== Proteome of SiHa and C-33 A human cervical cancer cells treated with SHetA2 or solvent ==

Two human cervical carcinoma lines were grown with 10 µM SHetA2 or DMSO solvent for 24 hours, and their whole-cell protein extracts were compared. SiHa carries integrated HPV16. C-33 A is HPV-negative, with mutated p53 and Rb. SHetA2 (NSC 726189) is a sulfur-containing flexible heteroarotinoid under development for cervical cancer prevention and therapy. It is reported to act by binding HSP70-family chaperones such as mortalin rather than through retinoid receptors.

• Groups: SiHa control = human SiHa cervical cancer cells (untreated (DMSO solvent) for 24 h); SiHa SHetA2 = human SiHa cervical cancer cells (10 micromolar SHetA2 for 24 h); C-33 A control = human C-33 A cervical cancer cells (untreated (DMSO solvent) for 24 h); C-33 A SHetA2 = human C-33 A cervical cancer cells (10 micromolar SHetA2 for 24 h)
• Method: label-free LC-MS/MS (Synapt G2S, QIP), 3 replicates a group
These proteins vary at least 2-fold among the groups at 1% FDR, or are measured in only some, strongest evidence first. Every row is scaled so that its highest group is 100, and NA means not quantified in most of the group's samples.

symbol	SiHa control	SiHa SHetA2	C-33 A control	C-33 A SHetA2
VIM	2	3	100	77
KRT8	94	100	3	4
TAGLN2	100	91	2	3
KRT7	90	100	2	3
NQO1	88	100	4	4
LMNA	92	100	6	4
ACTN4	94	100	16	14
PSAT1	6	19	56	100
PLS3	89	100	14	13
ANXA1	78	100	12	17
HSPB1	89	100	8	NA
FBXO2	92	100	6	7
ETFA	100	81	5	16
AKR1B1	100	96	9	8
SLC3A2	88	100	9	20
TXNRD1	84	100	12	19
CNN2	17	12	100	100
ANXA3	88	100	12	10
IDH1	85	100	17	19
AARS1	49	100	21	32
IDH3A	100	69	7	NA
ATIC	20	27	91	100
GOT2	100	83	15	23
TKT	85	100	26	26
MSN	83	100	25	26
ACTN1	95	100	29	21
DPYSL2	58	100	17	12
PKM	95	100	28	25
DSTN	100	88	31	15
ACAT1	100	77	14	NA
EZR	83	100	29	37
KPNA2	24	13	100	54
CPNE1	94	100	18	NA
MYH9	80	100	35	24
PDIA3	100	95	32	26
PFKL	90	100	13	NA
NAPA	100	78	12	NA
ACTN3	100	96	27	28
SNU13	16	20	75	100
LDHB	30	28	95	100
ANXA5	95	100	26	26
DBI	89	100	11	NA
CBR1	94	100	19	17
HSD17B10	100	79	16	24
ANXA2P2	80	100	30	35
CALM2	81	100	32	22
ANXA2	80	100	30	37
MCM4	100	41	41	19
PFKP	100	100	25	26
GSR	15	24	82	100
PAPSS2	90	100	14	24
ECI1	100	79	NA	16
CNN3	37	22	100	100
GLO1	32	24	100	98
KRT75	100	97	NA	16
NUTF2	80	100	28	24
ECHS1	100	82	20	20
MYL6	96	100	34	33
FABP5	25	28	92	100
SERPINH1	100	96	45	23
H2BC19P	28	23	62	100
CSTB	100	97	13	25
H2BC20P	28	23	63	100
P4HB	100	78	27	19
SET	97	100	36	15
DUT	46	16	100	76
C1QBP	100	76	33	17
GPS1	NA	11	100	18
ASNS	NA	22	30	100
SOD1	75	100	33	39
COTL1	83	100	22	21
GARS1	20	32	48	100
APRT	83	100	22	21
SPR	100	85	20	18
GANAB	100	69	32	21
IMPDH2	40	33	100	93
LCP1	93	100	29	25
SETSIP	99	100	36	16
CKB	93	100	31	33
TXN	94	100	51	38
TXNDC5	100	80	52	22
XRCC6	36	39	86	100
CALR	100	81	34	18
RDX	81	100	35	42
CRABP2	NA	NA	100	14
DDX21	44	36	74	100
CALU	100	75	28	20
SEPTIN2	82	100	42	23
PLS1	73	100	22	32
USO1	NA	22	45	100
SARS1	25	38	61	100
ECH1	97	100	NA	29
MARS1	23	39	99	100
SEPTIN9	100	92	NA	24
C11orf54	NA	100	18	NA
HADHA	100	67	NA	27
CYRIB	100	78	15	32
PPIB	100	84	40	32
MAPRE1	100	92	31	NA
GSS	93	100	30	29
PRDX3	100	96	36	42
SKP1	67	100	21	NA
CYCS	17	34	81	100
TPM2	90	100	66	28
GPI	98	100	40	45
XRCC5	41	44	81	100
VPS26A	100	92	19	27
MYL12A	94	100	42	38
MYL12B	94	100	42	38
MYL6B	100	95	38	45
LGALS1	100	97	39	45
RPL37A	33	33	75	100
TXNL1	26	22	90	100
BSG	64	100	20	69
MYL9	93	100	46	33
H4C1	77	100	23	64
EIF3F	47	37	95	100
EIF3I	32	26	100	91
DDX5	69	43	100	98
GMPS	33	41	100	80
PRMT5	30	31	100	90
ATP5F1A	100	84	27	43
COPB2	100	54	32	40
PKLR	91	100	34	24
BAX	73	100	30	32
ERP29	100	82	40	38
GNB2	88	100	33	38
HSD17B4	71	100	NA	27
ANXA7	84	100	40	40
KRT2	100	100	30	NA
RPLP2	40	36	100	72
ATP5F1B	100	83	35	49
RCC1	26	34	100	82
PSME1	51	100	26	30
TMEM33	NA	NA	26	100
CCAR2	35	30	100	77
HSPA9	100	90	38	67
GNPDA1	94	100	27	41
AHSA1	24	52	100	80
RPL22	100	98	30	25
OAT	100	31	NA	NA
PDCD6	100	54	41	29
PSMD9	92	100	31	36
DRG1	32	39	100	92
DES	41	32	100	87
PEBP1	100	95	50	45
NARS1	28	31	69	100
PAFAH1B3	33	38	81	100
TYMS	NA	NA	100	27
PGK2	94	100	43	57
COX5A	100	27	NA	NA
PRDX4	100	95	37	44
MYH11	73	100	49	36
SRM	32	34	68	100
EIF3E	47	33	81	100
IDH2	100	89	31	28
PRPH	30	35	100	64
CBX3	84	100	71	29
PUF60	100	86	49	30
AP2A1	99	100	44	35
NSUN2	100	81	42	49
CARHSP1	85	100	29	NA
PRKCSH	100	90	40	30
PCNA	71	43	100	73
PGK1	94	100	43	45
HSPD1	100	95	43	55
RPL10L	32	56	100	84
PPIAL4D	81	100	35	35
PPIAL4G	81	100	35	35
PPIAL4F	81	100	35	35
LASP1	82	100	46	30
PNP	100	89	34	40
HP1BP3	76	31	65	100
PRMT1	63	45	85	100
HSPA5	82	100	45	78
PFDN5	30	34	100	74
RPL15	47	54	100	79
RPL24	46	45	98	100
RPL6	54	43	85	100
SDHA	100	41	NA	NA
CTTN	100	100	56	37
DDTL	34	56	100	80
TPM3	83	100	72	32
TCEA1	35	40	52	100
GNB1	73	100	34	41
IPO7	37	49	100	84
RPL28	47	57	90	100
SERPINB6	93	100	42	61
HSPA7	100	64	64	46
GOT1	68	100	42	91
EDC4	97	100	36	52
PHGDH	36	83	74	100
IPO4	65	37	100	90
ANXA6	100	70	42	55
AP2B1	100	93	56	48
VDAC1	48	37	52	100
CACYBP	45	46	100	98
RPL26	51	48	100	96
FXR1	67	100	39	54
MYH10	69	100	58	42
KARS1	87	100	50	46
EIF3L	46	46	100	90
PPIA	99	100	53	48
TPD52L2	93	100	49	60
RPL36AL	49	42	95	100
CDC123	NA	NA	100	43
RPL36A	49	43	95	100
MYH14	80	100	48	58
OLA1	49	63	100	94
HNRNPA3	92	100	56	48
DDX3Y	68	45	100	72
ACADVL	100	48	NA	NA
CSNK2A3	52	48	100	63
UQCRC2	100	45	NA	NA
SRI	84	100	48	58
RPL26L1	53	49	94	100
CSNK2A1	53	48	100	63
FKBP3	100	96	58	49

The largest differences are between the two cell lines rather than between treatments. Keratins 7 and 8, NQO1, lamin A/C and transgelin-2 are abundant in SiHa and barely seen in C-33 A, while vimentin and calponin-2 dominate in C-33 A. Within each line, the serine-synthesis enzyme PSAT1 is higher after SHetA2 than with solvent.